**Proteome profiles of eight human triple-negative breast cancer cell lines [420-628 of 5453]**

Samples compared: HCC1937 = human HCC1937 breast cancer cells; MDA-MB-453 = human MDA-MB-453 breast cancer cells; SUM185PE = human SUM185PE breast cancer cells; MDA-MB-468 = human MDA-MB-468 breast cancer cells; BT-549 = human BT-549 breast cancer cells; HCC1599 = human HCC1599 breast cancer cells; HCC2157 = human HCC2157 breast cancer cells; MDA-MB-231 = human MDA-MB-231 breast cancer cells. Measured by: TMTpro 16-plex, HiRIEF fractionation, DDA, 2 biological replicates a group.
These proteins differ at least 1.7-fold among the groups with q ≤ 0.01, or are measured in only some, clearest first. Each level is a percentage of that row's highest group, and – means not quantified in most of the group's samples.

| symbol | accession | protein | HCC1937 | MDA-MB-453 | SUM185PE | MDA-MB-468 | BT-549 | HCC1599 | HCC2157 | MDA-MB-231 |
| --- | --- | --- | --- | --- | --- | --- | --- | --- | --- | --- |
| CADM1 | ENSP00000484516.1 | cell adhesion molecule 1 | 19 | 26 | 37 | 21 | 30 | 30 | 100 | 25 |
| SH2D4A | Q9H788 | SH2 domain-containing protein 4A | 49 | 33 | 100 | 49 | 20 | 20 | 20 | 47 |
| NRP1 | ENSP00000379317.1 | neuropilin 1 | 33 | 21 | 21 | 24 | 100 | 73 | 26 | 60 |
| CROT | Q9UKG9 | Peroxisomal carnitine O-octanoyltransferase | 18 | 18 | 100 | 21 | 17 | 16 | 14 | 22 |
| GSTM2 | P28161 | Glutathione S-transferase Mu 2 | 21 | 18 | 18 | 15 | 31 | 16 | 17 | 100 |
| RFTN1 | Q14699 | Raftlin | 21 | 24 | 17 | 13 | 66 | 21 | 28 | 100 |
| CGREF1 | Q99674 | Cell growth regulator with EF hand domain protein 1 | 23 | 25 | 45 | 11 | 23 | 22 | 100 | 10 |
| ARHGEF6 | Q15052 | Rho guanine nucleotide exchange factor 6 | 23 | 24 | 21 | 100 | 21 | 25 | 89 | 22 |
| STMND1 | H3BQB6 | Stathmin domain-containing protein 1 | 20 | 22 | 100 | 37 | 18 | 38 | 21 | 21 |
| NAPRT | Q6XQN6 | Nicotinate phosphoribosyltransferase | 83 | 65 | 51 | 21 | 32 | 100 | 33 | 34 |
| TLX1 | P31314 | T-cell leukemia homeobox protein 1 | 28 | 19 | 15 | 14 | 15 | 83 | 100 | 16 |
| GALC | P54803 | Galactocerebrosidase | 52 | 70 | 50 | 15 | 15 | 72 | 28 | 100 |
| ALDH1B1 | P30837 | Aldehyde dehydrogenase X, mitochondrial | 45 | 26 | 20 | 37 | 41 | 47 | 100 | 43 |
| CHST3 | Q7LGC8 | Carbohydrate sulfotransferase 3 | 39 | 19 | 24 | 44 | 74 | 36 | 100 | 43 |
| SPATS2L | Q9NUQ6 | SPATS2-like protein | 100 | 25 | 24 | 44 | 34 | 35 | 21 | 69 |
| SOWAHD | A6NJG2 | Ankyrin repeat domain-containing protein SOWAHD | 24 | 25 | 22 | 28 | 100 | 27 | 25 | 20 |
| NAT14 | Q8WUY8 | Probable N-acetyltransferase 14 | 37 | 29 | 100 | 23 | 41 | 25 | 20 | 30 |
| KIF1A | Q12756 | Kinesin-like protein KIF1A | 21 | 19 | 100 | 19 | 20 | 57 | 20 | 19 |
| DCLK2 | ENSP00000401916.2 | doublecortin like kinase 2 | 25 | 16 | 22 | 27 | 100 | 92 | 44 | 26 |
| PSAT1 | Q9Y617 | Phosphoserine aminotransferase | 49 | 22 | 100 | 45 | 55 | 35 | 21 | 48 |
| CSF2RA | P15509 | Granulocyte-macrophage colony-stimulating factor receptor subunit alpha | 27 | 24 | 24 | 47 | 25 | 24 | 18 | 100 |
| SARM1 | Q6SZW1 | NAD(+) hydrolase SARM1 | 19 | 18 | 18 | 18 | 100 | 31 | 18 | 16 |
| PRKD1 | Q15139 | Serine/threonine-protein kinase D1 | 24 | 69 | 100 | 15 | 19 | 23 | 19 | 19 |
| PCBP4 | ENSP00000419694.1 | poly(rC) binding protein 4 | 23 | 25 | 24 | 20 | 26 | 25 | 100 | 27 |
| SECTM1 | Q8WVN6 | Secreted and transmembrane protein 1 | 32 | 33 | 22 | 23 | 71 | 27 | 100 | 22 |
| ACSL4 | O60488 | Long-chain-fatty-acid--CoA ligase 4 | 28 | 18 | 28 | 27 | 100 | 26 | 51 | 94 |
| CAV1 | Q03135 | Caveolin-1 | 60 | 19 | 20 | 29 | 100 | 20 | 22 | 64 |
| CARD16 | Q5EG05 | Caspase recruitment domain-containing protein 16 | 28 | 19 | 22 | 100 | 24 | 18 | 15 | 47 |
| ANXA6 | ENSP00000430420.1 | annexin A6 | 17 | 100 | 63 | 17 | 18 | 21 | 70 | 23 |
| SQSTM1 | Q13501 | Sequestosome-1 | 97 | 30 | 27 | 45 | 100 | 27 | 20 | 47 |
| SLC27A3 | Q5K4L6 | Long-chain fatty acid transport protein 3 | 17 | 100 | 36 | 31 | 18 | 30 | 19 | 17 |
| ANK1 | P16157 | Ankyrin-1 | 21 | 17 | 19 | 18 | 100 | 16 | 18 | 31 |
| BCL2 | ENSP00000503628.1 | BCL2 apoptosis regulator | 20 | 28 | 40 | 41 | 75 | 100 | 43 | 45 |
| CPPED1 | Q9BRF8 | Serine/threonine-protein phosphatase CPPED1 | 43 | 15 | 34 | 36 | 23 | 49 | 12 | 100 |
| ADPRH | P54922 | ADP-ribosylhydrolase ARH1 | 100 | 19 | 18 | 20 | 18 | 20 | 41 | 19 |
| CYP26B1 | ENSP00000401465.1 | cytochrome P450 family 26 subfamily B member 1 | 23 | 22 | 21 | 24 | 18 | 100 | 20 | 21 |
| ALDH1A1 | P00352 | Aldehyde dehydrogenase 1A1 | 18 | 15 | 15 | 100 | 15 | 16 | 20 | 20 |
| EHF | Q9NZC4 | ETS homologous factor | 29 | 59 | 42 | 32 | 19 | 100 | 76 | 24 |
| TCEAL9 | Q9UHQ7 | Transcription elongation factor A protein-like 9 | 100 | 15 | 15 | 15 | 13 | 41 | 61 | 99 |
| MACROD2 | A1Z1Q3 | ADP-ribose glycohydrolase MACROD2 | 17 | 100 | 23 | 26 | 22 | 30 | 26 | 17 |
| GNB4 | Q9HAV0 | Guanine nucleotide-binding protein subunit beta-4 | 23 | 21 | 26 | 43 | 46 | 100 | 90 | 42 |
| TYSND1 | Q2T9J0 | Peroxisomal leader peptide-processing protease | 20 | 21 | 25 | 36 | 32 | 33 | 100 | 27 |
| RGS3 | P49796 | Regulator of G-protein signaling 3 | 39 | 100 | 18 | 29 | 26 | 23 | 25 | 25 |
| MACROH2A2 | Q9P0M6 | Core histone macro-H2A.2 | 36 | 28 | 98 | 38 | 23 | 60 | 100 | 28 |
| NAALADL2 | Q58DX5 | Inactive N-acetylated-alpha-linked acidic dipeptidase-like protein 2 | 27 | 74 | 100 | 38 | 20 | 23 | 26 | 26 |
| SCARB1 | ENSP00000442862.1 | scavenger receptor class B member 1 | 40 | 21 | 24 | 22 | 55 | 71 | 100 | 29 |
| CDYL2 | Q8N8U2 | Chromodomain Y-like protein 2 | 25 | 77 | 100 | 22 | 20 | 27 | 37 | 32 |
| DFFB | O76075 | DNA fragmentation factor subunit beta | 32 | 43 | 48 | 36 | 41 | 19 | 100 | 28 |
| DDR2 | Q16832 | Discoidin domain-containing receptor 2 | 22 | 21 | 21 | 18 | 100 | 23 | 23 | 24 |
| PPM1L | Q5SGD2 | Protein phosphatase 1L | 30 | 46 | 100 | 34 | 23 | 38 | 44 | 23 |
| SLC26A2 | P50443 | Sulfate transporter | 29 | 21 | 22 | 25 | 25 | 100 | 22 | 26 |
| TNC | P24821 | Tenascin | 24 | 100 | 29 | 24 | 24 | 22 | 34 | 24 |
| HOXC10 | Q9NYD6 | Homeobox protein Hox-C10 | 36 | 100 | 63 | 26 | 37 | 42 | 29 | 14 |
| CDCP1 | Q9H5V8 | CUB domain-containing protein 1 | 27 | 29 | 20 | 27 | 100 | 25 | 22 | 49 |
| ELF5 | Q9UKW6 | ETS-related transcription factor Elf-5 | 22 | 21 | 40 | 20 | 18 | 30 | 100 | 16 |
| FRG1 | Q14331 | Protein FRG1 | 81 | 72 | 49 | 63 | 63 | 20 | 100 | 65 |
| DCXR | ENSP00000462272.1 | dicarbonyl and L-xylulose reductase | 28 | 100 | 40 | 24 | 20 | 34 | 55 | 26 |
| PDLIM4 | P50479 | PDZ and LIM domain protein 4 | 100 | 17 | 17 | 18 | 19 | 18 | 16 | 94 |
| PRKX | P51817 | cAMP-dependent protein kinase catalytic subunit PRKX | 16 | 15 | 21 | 23 | 26 | 54 | 100 | 16 |
| ANKRD1 | Q15327 | Ankyrin repeat domain-containing protein 1 | 20 | 19 | 23 | 20 | 18 | 61 | 21 | 100 |
| SDC1 | P18827 | Syndecan-1 | 28 | 16 | 100 | 25 | 15 | 86 | 42 | 19 |
| LAPTM4A | Q15012 | Lysosomal-associated transmembrane protein 4A | 21 | 21 | 23 | 21 | 100 | 27 | 26 | 22 |
| RCN3 | Q96D15 | Reticulocalbin-3 | 31 | 18 | 18 | 18 | 45 | 21 | 100 | 23 |
| RCOR2 | Q8IZ40 | REST corepressor 2 | 27 | 20 | 39 | 40 | 23 | 100 | 27 | 19 |
| NPY1R | ENSP00000427284.1 | neuropeptide Y receptor Y1 | 26 | 23 | 20 | 24 | 27 | 21 | 100 | 21 |
| CORO1A | P31146 | Coronin-1A | 31 | 14 | 100 | 34 | 19 | 35 | 20 | 17 |
| RENBP | ENSP00000359014.3 | renin binding protein | 21 | 22 | 27 | 24 | 24 | 73 | 100 | 22 |
| CREB3L1 | Q96BA8 | Cyclic AMP-responsive element-binding protein 3-like protein 1 | 19 | 20 | 100 | 21 | 30 | 19 | 19 | 36 |
| HSPB8 | Q9UJY1 | Heat shock protein beta-8 | 100 | 17 | 21 | 20 | 18 | 19 | 15 | 57 |
| TCEA3 | O75764 | Transcription elongation factor A protein 3 | 29 | 65 | 26 | 46 | 20 | 17 | 100 | 32 |
| DENND1B | Q6P3S1 | DENN domain-containing protein 1B | 22 | 100 | 43 | 28 | 18 | 27 | 27 | 19 |
| HAPLN3 | Q96S86 | Hyaluronan and proteoglycan link protein 3 | 25 | 23 | 23 | 23 | 23 | 100 | 44 | 22 |
| HLA-A | P04439 | HLA class I histocompatibility antigen, A alpha chain | 25 | 20 | 19 | 23 | 28 | 21 | 19 | 100 |
| CAMK2D | Q13557 | Calcium/calmodulin-dependent protein kinase type II subunit delta | 41 | 64 | 26 | 34 | 100 | 23 | 69 | 50 |
| COTL1 | Q14019 | Coactosin-like protein | 100 | 22 | 24 | 45 | 43 | 27 | 29 | 42 |
| MGARP | Q8TDB4 | Protein MGARP | 100 | 18 | 16 | 16 | 23 | 19 | 17 | 17 |
| STK39 | Q9UEW8 | STE20/SPS1-related proline-alanine-rich protein kinase | 100 | 48 | 57 | 55 | 24 | 32 | 16 | 82 |
| FUOM | A2VDF0 | Fucose mutarotase | 100 | 32 | 14 | 10 | 14 | 14 | 30 | 11 |
| VGLL1 | Q99990 | Transcription cofactor vestigial-like protein 1 | 100 | 15 | 28 | 79 | 16 | 18 | 54 | 18 |
| FBXO2 | ENSP00000493057.1 | F-box protein 2 | 100 | 17 | 77 | 27 | 16 | 21 | 31 | 20 |
| SYNC | Q9H7C4 | Syncoilin | 27 | 19 | 22 | 19 | 100 | 18 | 17 | 22 |
| TFCP2L1 | Q9NZI6 | Transcription factor CP2-like protein 1 | 31 | 18 | 21 | 88 | 20 | 49 | 100 | 22 |
| ENTPD2 | Q9Y5L3 | Ectonucleoside triphosphate diphosphohydrolase 2 | 24 | 40 | 100 | 24 | 23 | 23 | 39 | 20 |
| CA12 | O43570 | Carbonic anhydrase 12 | 24 | 100 | 50 | 19 | 24 | 19 | 18 | 25 |
| SCG2 | P13521 | Secretogranin-2 | 22 | 20 | 18 | 22 | 100 | 24 | 21 | 20 |
| DUSP4 | Q13115 | Dual specificity protein phosphatase 4 | 27 | 29 | 100 | 27 | 24 | 21 | 20 | 38 |
| MLPH | Q9BV36 | Melanophilin | 25 | 100 | 42 | 44 | 40 | 21 | 18 | 34 |
| ESAM | Q96AP7 | Endothelial cell-selective adhesion molecule | 24 | 16 | 13 | 20 | 15 | 15 | 42 | 100 |
| CORO2A | Q92828 | Coronin-2A | 29 | 24 | 100 | 31 | 17 | 16 | 18 | 27 |
| GALM | Q96C23 | Galactose mutarotase | 20 | 25 | 31 | 47 | 22 | 38 | 29 | 100 |
| GSN | P06396 | Gelsolin | 51 | 22 | 100 | 36 | 27 | 35 | 33 | 42 |
| CRABP2 | P29373 | Cellular retinoic acid-binding protein 2 | 65 | 54 | 36 | 58 | 20 | 100 | 27 | 21 |
| IGSF1 | Q8N6C5 | Immunoglobulin superfamily member 1 | 18 | 19 | 16 | 16 | 18 | 18 | 100 | 16 |
| GSTT1 | P30711 | Glutathione S-transferase theta-1 | 21 | 100 | 51 | 20 | 33 | 32 | 39 | 22 |
| CAPN9 | ENSP00000355626.2 | calpain 9 | 23 | 22 | 100 | 23 | 24 | 22 | 23 | 22 |
| ST3GAL4 | Q11206 | CMP-N-acetylneuraminate-beta-galactosamide-alpha-2,3-sialyltransferase 4 | 45 | 17 | 100 | 40 | 28 | 16 | 27 | 31 |
| GBP1 | P32455 | Guanylate-binding protein 1 | 37 | 25 | 22 | 69 | 100 | 23 | 42 | 92 |
| MALT1 | Q9UDY8 | Mucosa-associated lymphoid tissue lymphoma translocation protein 1 | 21 | 28 | 28 | 30 | 100 | 24 | 22 | 46 |
| TRIM3 | O75382 | Tripartite motif-containing protein 3 | 23 | 100 | 70 | 29 | 29 | 26 | 29 | 29 |
| FRMD6 | Q96NE9 | FERM domain-containing protein 6 | 32 | 34 | 39 | 29 | 57 | 28 | 19 | 100 |
| ATAD3B | Q5T9A4 | ATPase family AAA domain-containing protein 3B | 31 | 34 | 22 | 20 | 100 | 19 | 26 | 37 |
| STAMBPL1 | Q96FJ0 | AMSH-like protease | 28 | 21 | 17 | 33 | 62 | 18 | 15 | 100 |
| ZNF385A | Q96PM9 | Zinc finger protein 385A | 40 | 76 | 100 | 21 | 20 | 21 | 25 | 22 |
| PPP1R14C | Q8TAE6 | Protein phosphatase 1 regulatory subunit 14C | 100 | 11 | 79 | 78 | 12 | 84 | 10 | 14 |
| EYA2 | ENSP00000321590.6 | EYA transcriptional coactivator and phosphatase 2 | 21 | 26 | 38 | 41 | 21 | 69 | 100 | 19 |
| ZNF703 | Q9H7S9 | Zinc finger protein 703 | 26 | 66 | 100 | 45 | 23 | 58 | 15 | 35 |
| CD99L2 | ENSP00000489166.1 | CD99 molecule like 2 | 26 | 21 | 19 | 51 | 100 | 23 | 18 | 61 |
| GALNT6 | Q8NCL4 | Polypeptide N-acetylgalactosaminyltransferase 6 | 23 | 100 | 100 | 27 | 18 | 20 | 34 | 23 |
| G6PD | P11413 | Glucose-6-phosphate 1-dehydrogenase | 24 | 100 | 95 | 32 | 27 | 19 | 21 | 42 |
| CCDC50 | Q8IVM0 | Coiled-coil domain-containing protein 50 | 100 | 23 | 17 | 45 | 67 | 25 | 21 | 81 |
| RAB4B | P61018 | Ras-related protein Rab-4B | 39 | 48 | 90 | 100 | 43 | 20 | 31 | 83 |
| CACHD1 | ENSP00000497279.1 | cache domain containing 1 | 25 | 21 | 24 | 25 | 100 | 20 | 36 | 25 |
| C1R | ENSP00000438636.3 | complement C1r | 61 | 24 | 26 | 24 | 100 | 23 | 26 | 26 |
| LIX1L | Q8IVB5 | LIX1-like protein | 17 | 23 | 17 | 21 | 100 | 21 | 75 | 56 |
| MGMT | P16455 | Methylated-DNA--protein-cysteine methyltransferase | 100 | 17 | 16 | 20 | 16 | 38 | 23 | 11 |
| SDC2 | P34741 | Syndecan-2 | 11 | 10 | 16 | 11 | 19 | 100 | 9 | 12 |
| AKR1B1 | P15121 | Aldo-keto reductase family 1 member B1 | 83 | 22 | 22 | 100 | 38 | 31 | 20 | 67 |
| ANK3 | ENSP00000482401.1 | ankyrin 3 | 35 | 36 | 100 | 63 | 23 | 71 | 49 | 24 |
| VCAN | P13611 | Versican core protein | 24 | 27 | 26 | 20 | 29 | 100 | 20 | 19 |
| SRRM2 | Q9UQ35 | Serine/arginine repetitive matrix protein 2 | 25 | 24 | 21 | 20 | 37 | 43 | 100 | 18 |
| TOR4A | Q9NXH8 | Torsin-4A | 28 | 27 | 26 | 22 | 25 | 25 | 24 | 100 |
| BRPF1 | ENSP00000507148.1 | bromodomain and PHD finger containing 1 | 21 | 30 | 27 | 19 | 27 | 66 | 100 | 20 |
| KANK4 | Q5T7N3 | KN motif and ankyrin repeat domain-containing protein 4 | 28 | 26 | 24 | 24 | 24 | 100 | 69 | 23 |
| RETSAT | Q6NUM9 | All-trans-retinol 13,14-reductase | 24 | 30 | 29 | 30 | 29 | 21 | 100 | 27 |
| SELENBP1 | Q13228 | Methanethiol oxidase | 27 | 95 | 63 | 29 | 24 | 34 | 100 | 25 |
| DPYSL4 | O14531 | Dihydropyrimidinase-related protein 4 | 20 | 21 | 24 | 18 | 100 | 19 | 35 | 17 |
| PHYH | ENSP00000380126.3 | phytanoyl-CoA 2-hydroxylase | 47 | 21 | 32 | 33 | 36 | 35 | 100 | 31 |
| HLA-DRA | P01903 | HLA class II histocompatibility antigen, DR alpha chain | 27 | 20 | 19 | 20 | 20 | 25 | 17 | 100 |
| CAVIN1 | Q6NZI2 | Caveolae-associated protein 1 | 83 | 22 | 23 | 31 | 100 | 21 | 20 | 67 |
| VIM | P08670 | Vimentin | 23 | 21 | 21 | 20 | 100 | 20 | 42 | 79 |
| CRYAB | P02511 | Alpha-crystallin B chain | 30 | 26 | 26 | 26 | 25 | 100 | 89 | 23 |
| OLFM4 | Q6UX06 | Olfactomedin-4 | 25 | 24 | 100 | 30 | 19 | 31 | 26 | 20 |
| CPOX | P36551 | Oxygen-dependent coproporphyrinogen-III oxidase, mitochondrial | 31 | 26 | 26 | 43 | 23 | 24 | 19 | 100 |
| RAB27A | P51159 | Ras-related protein Rab-27A | 39 | 40 | 23 | 32 | 22 | 29 | 100 | 58 |
| PHLDA1 | Q8WV24 | Pleckstrin homology-like domain family A member 1 | 59 | 20 | 21 | 60 | 98 | 33 | 22 | 100 |
| RIN3 | ENSP00000480603.1 | Ras and Rab interactor 3 | 42 | 23 | 17 | 52 | 68 | 28 | 100 | 69 |
| SH3PXD2B | A1X283 | SH3 and PX domain-containing protein 2B | 24 | 22 | 21 | 37 | 36 | 100 | 49 | 25 |
| TYMP | P19971 | Thymidine phosphorylase | 26 | 100 | 35 | 25 | 31 | 22 | 14 | 39 |
| SLC20A1 | Q8WUM9 | Sodium-dependent phosphate transporter 1 | 22 | 24 | 22 | 22 | 100 | 20 | 20 | 33 |
| GLIPR2 | Q9H4G4 | Golgi-associated plant pathogenesis-related protein 1 | 33 | 15 | 22 | 21 | 15 | 100 | 84 | 18 |
| KIAA0513 | O60268 | Uncharacterized protein KIAA0513 | 100 | 29 | 77 | 36 | 32 | 27 | 17 | 36 |
| ITGA5 | P08648 | Integrin alpha-5 | 56 | 21 | 20 | 21 | 100 | 17 | 23 | 84 |
| PTEN | P60484 | Phosphatidylinositol 3,4,5-trisphosphate 3-phosphatase and dual-specificity protein phosphatase PTEN | 26 | 62 | 100 | 26 | 24 | 52 | 26 | 84 |
| MYC | ENSP00000499182.1 | MYC proto-oncogene, bHLH transcription factor | 28 | 25 | 20 | 32 | 29 | 100 | 75 | 33 |
| WWC3 | Q9ULE0 | Protein WWC3 | 35 | 100 | 23 | 53 | 39 | 40 | 20 | 81 |
| CYP1B1 | Q16678 | Cytochrome P450 1B1 | 21 | 25 | 26 | 100 | 26 | 53 | 20 | 30 |
| IFIT3 | O14879 | Interferon-induced protein with tetratricopeptide repeats 3 | 81 | 19 | 19 | 25 | 29 | 19 | 17 | 100 |
| ELL2 | O00472 | RNA polymerase II elongation factor ELL2 | 34 | 24 | 100 | 23 | 41 | 19 | 23 | 34 |
| CRAT | ENSP00000506267.1 | carnitine O-acetyltransferase | 20 | 79 | 100 | 27 | 33 | 28 | 36 | 29 |
| GSTT2 | ENSP00000481555.1 | glutathione S-transferase theta 2 (gene/pseudogene) | 100 | 35 | 22 | 21 | 22 | 17 | 19 | 68 |
| SERPINB2 | P05120 | Plasminogen activator inhibitor 2 | 100 | 24 | 24 | 49 | 24 | 26 | 22 | 97 |
| FRMD3 | A2A2Y4 | FERM domain-containing protein 3 | 28 | 22 | 24 | 18 | 17 | 19 | 100 | 22 |
| ROR2 | Q01974 | Tyrosine-protein kinase transmembrane receptor ROR2 | 36 | 84 | 100 | 22 | 26 | 31 | 23 | 24 |
| GK5 | Q6ZS86 | Glycerol kinase 5 | 24 | 28 | 25 | 25 | 19 | 100 | 31 | 21 |
| MYPN | Q86TC9 | Myopalladin | 50 | 32 | 31 | 100 | 90 | 30 | 24 | 39 |
| SP110 | ENSP00000375902.3 | SP110 nuclear body protein | 40 | 100 | 50 | 39 | 34 | 29 | 19 | 42 |
| PAX6 | ENSP00000491229.1 | paired box 6 | 36 | 20 | 19 | 31 | 36 | 100 | 39 | 21 |
| OGDHL | Q9ULD0 | 2-oxoglutarate dehydrogenase-like, mitochondrial | 25 | 19 | 45 | 21 | 34 | 100 | 20 | 19 |
| BDH1 | Q02338 | D-beta-hydroxybutyrate dehydrogenase, mitochondrial | 35 | 100 | 36 | 24 | 24 | 34 | 60 | 34 |
| JMJD7 | P0C870 | Bifunctional peptidase and (3S)-lysyl hydroxylase JMJD7 | 57 | 100 | 33 | 33 | 18 | 25 | 22 | 26 |
| AMOT | Q4VCS5 | Angiomotin | 23 | 20 | 24 | 100 | 27 | 36 | 46 | 21 |
| BSPRY | Q5W0U4 | B box and SPRY domain-containing protein | 42 | 26 | 49 | 33 | 23 | 87 | 100 | 29 |
| HLA-G | P17693 | HLA class I histocompatibility antigen, alpha chain G | 78 | 26 | 27 | 52 | 30 | 22 | 24 | 100 |
| HDGFL3 | Q9Y3E1 | Hepatoma-derived growth factor-related protein 3 | 43 | 46 | 84 | 16 | 44 | 100 | 12 | 37 |
| TMEM79 | Q9BSE2 | Transmembrane protein 79 | 48 | 100 | 61 | 39 | 22 | 75 | 35 | 23 |
| SIAE | Q9HAT2 | Sialate O-acetylesterase | 46 | 23 | 23 | 27 | 24 | 35 | 100 | 47 |
| FHOD1 | Q9Y613 | FH1/FH2 domain-containing protein 1 | 29 | 100 | 30 | 33 | 23 | 19 | 29 | 30 |
| KCTD12 | Q96CX2 | BTB/POZ domain-containing protein KCTD12 | 27 | 24 | 32 | 22 | 83 | 95 | 61 | 100 |
| MRC2 | Q9UBG0 | C-type mannose receptor 2 | 32 | 18 | 20 | 20 | 100 | 56 | 19 | 88 |
| IL1RAP | Q9NPH3 | Interleukin-1 receptor accessory protein | 51 | 26 | 23 | 28 | 100 | 24 | 24 | 39 |
| CHI3L2 | Q15782 | Chitinase-3-like protein 2 | 32 | 22 | 24 | 25 | 33 | 27 | 100 | 28 |
| PRLR | P16471 | Prolactin receptor | 21 | 33 | 44 | 26 | 100 | 25 | 60 | 21 |
| CALB2 | P22676 | Calretinin | 62 | 17 | 23 | 19 | 16 | 32 | 100 | 43 |
| FAM241A | Q8N8J7 | Uncharacterized protein FAM241A | 31 | 89 | 100 | 22 | 19 | 17 | 16 | 21 |
| ZNF460 | Q14592 | Zinc finger protein 460 | 65 | 31 | 100 | 43 | 39 | 20 | 23 | 31 |
| DNMBP | Q6XZF7 | Dynamin-binding protein | 26 | 34 | 31 | 24 | 84 | 26 | 25 | 100 |
| NAMPT | ENSP00000505577.1 | nicotinamide phosphoribosyltransferase | 35 | 23 | 37 | 36 | 83 | 30 | 29 | 100 |
| PRKD3 | O94806 | Serine/threonine-protein kinase D3 | 26 | 22 | 37 | 75 | 63 | 100 | 41 | 56 |
| ERO1A | Q96HE7 | ERO1-like protein alpha | 54 | 42 | 100 | 35 | 49 | 31 | 23 | 72 |
| MOCOS | Q96EN8 | Molybdenum cofactor sulfurase | 35 | 24 | 25 | 73 | 18 | 30 | 29 | 100 |
| SLC2A10 | O95528 | Solute carrier family 2, facilitated glucose transporter member 10 | 28 | 70 | 100 | 25 | 12 | 15 | 25 | 15 |
| FOSL1 | P15407 | Fos-related antigen 1 | 38 | 17 | 19 | 32 | 36 | 14 | 12 | 100 |
| PTK6 | Q13882 | Protein-tyrosine kinase 6 | 92 | 53 | 59 | 25 | 21 | 21 | 100 | 49 |
| GALNT5 | Q7Z7M9 | Polypeptide N-acetylgalactosaminyltransferase 5 | 37 | 21 | 26 | 30 | 23 | 21 | 45 | 100 |
| EPHX2 | P34913 | Bifunctional epoxide hydrolase 2 | 72 | 52 | 41 | 28 | 24 | 41 | 100 | 26 |
| D2HGDH | Q8N465 | D-2-hydroxyglutarate dehydrogenase, mitochondrial | 32 | 100 | 51 | 29 | 18 | 20 | 25 | 22 |
| PKP1 | Q13835 | Plakophilin-1 | 79 | 19 | 38 | 25 | 18 | 100 | 19 | 19 |
| LDLRAP1 | Q5SW96 | Low density lipoprotein receptor adapter protein 1 | 27 | 35 | 100 | 45 | 32 | 25 | 37 | 31 |
| SYDE1 | Q6ZW31 | Rho GTPase-activating protein SYDE1 | 36 | 20 | 29 | 42 | 100 | 26 | 27 | 98 |
| OASL | Q15646 | 2'-5'-oligoadenylate synthase-like protein | 100 | 17 | 15 | 16 | 19 | 18 | 15 | 36 |
| DYSF | O75923 | Dysferlin | 25 | 20 | 18 | 44 | 20 | 20 | 20 | 100 |
| IDH2 | P48735 | Isocitrate dehydrogenase [NADP], mitochondrial | 39 | 32 | 46 | 37 | 24 | 100 | 92 | 26 |
| EEF1A2 | Q05639 | Elongation factor 1-alpha 2 | 53 | 86 | 37 | 19 | 18 | 18 | 100 | 21 |
| SACS | Q9NZJ4 | Sacsin | 27 | 26 | 25 | 22 | 100 | 38 | 55 | 45 |
| ACTN4 | ENSP00000398393.2 | actinin alpha 4 | 24 | 25 | 21 | 24 | 28 | 100 | 21 | 23 |
| PHF11 | ENSP00000394883.1 | PHD finger protein 11 | 28 | 25 | 20 | 100 | 21 | 44 | 29 | 43 |
| DLC1 | Q96QB1 | Rho GTPase-activating protein 7 | 18 | 34 | 28 | 19 | 27 | 19 | 23 | 100 |
| TUBB4A | P04350 | Tubulin beta-4A chain | 72 | 25 | 34 | 25 | 59 | 100 | 78 | 24 |
| NPEPL1 | Q8NDH3 | Probable aminopeptidase NPEPL1 | 53 | 45 | 41 | 31 | 22 | 36 | 100 | 32 |
| FADS2 | O95864 | Acyl-CoA 6-desaturase | 33 | 23 | 37 | 27 | 85 | 58 | 100 | 37 |
| TMEM59 | Q9BXS4 | Transmembrane protein 59 | 28 | 27 | 27 | 25 | 100 | 26 | 26 | 27 |
| FAM83F | Q8NEG4 | Protein FAM83F | 29 | 26 | 74 | 37 | 26 | 53 | 100 | 24 |
| EHHADH | Q08426 | Peroxisomal bifunctional enzyme | 100 | 18 | 22 | 26 | 19 | 27 | 22 | 38 |
| FBLIM1 | Q8WUP2 | Filamin-binding LIM protein 1 | 56 | 19 | 100 | 43 | 24 | 31 | 29 | 24 |
| UVSSA | Q2YD98 | UV-stimulated scaffold protein A | 37 | 29 | 100 | 27 | 29 | 41 | 24 | 31 |
| KSR1 | ENSP00000494552.1 | kinase suppressor of ras 1 | 33 | 19 | 46 | 28 | 100 | 27 | 22 | 40 |
| TIMP2 | P16035 | Metalloproteinase inhibitor 2 | 98 | 17 | 26 | 28 | 89 | 25 | 33 | 100 |
| PADI2 | Q9Y2J8 | Protein-arginine deiminase type-2 | 23 | 18 | 61 | 41 | 20 | 19 | 100 | 19 |
| NT5E | P21589 | 5'-nucleotidase | 31 | 24 | 23 | 79 | 94 | 22 | 23 | 100 |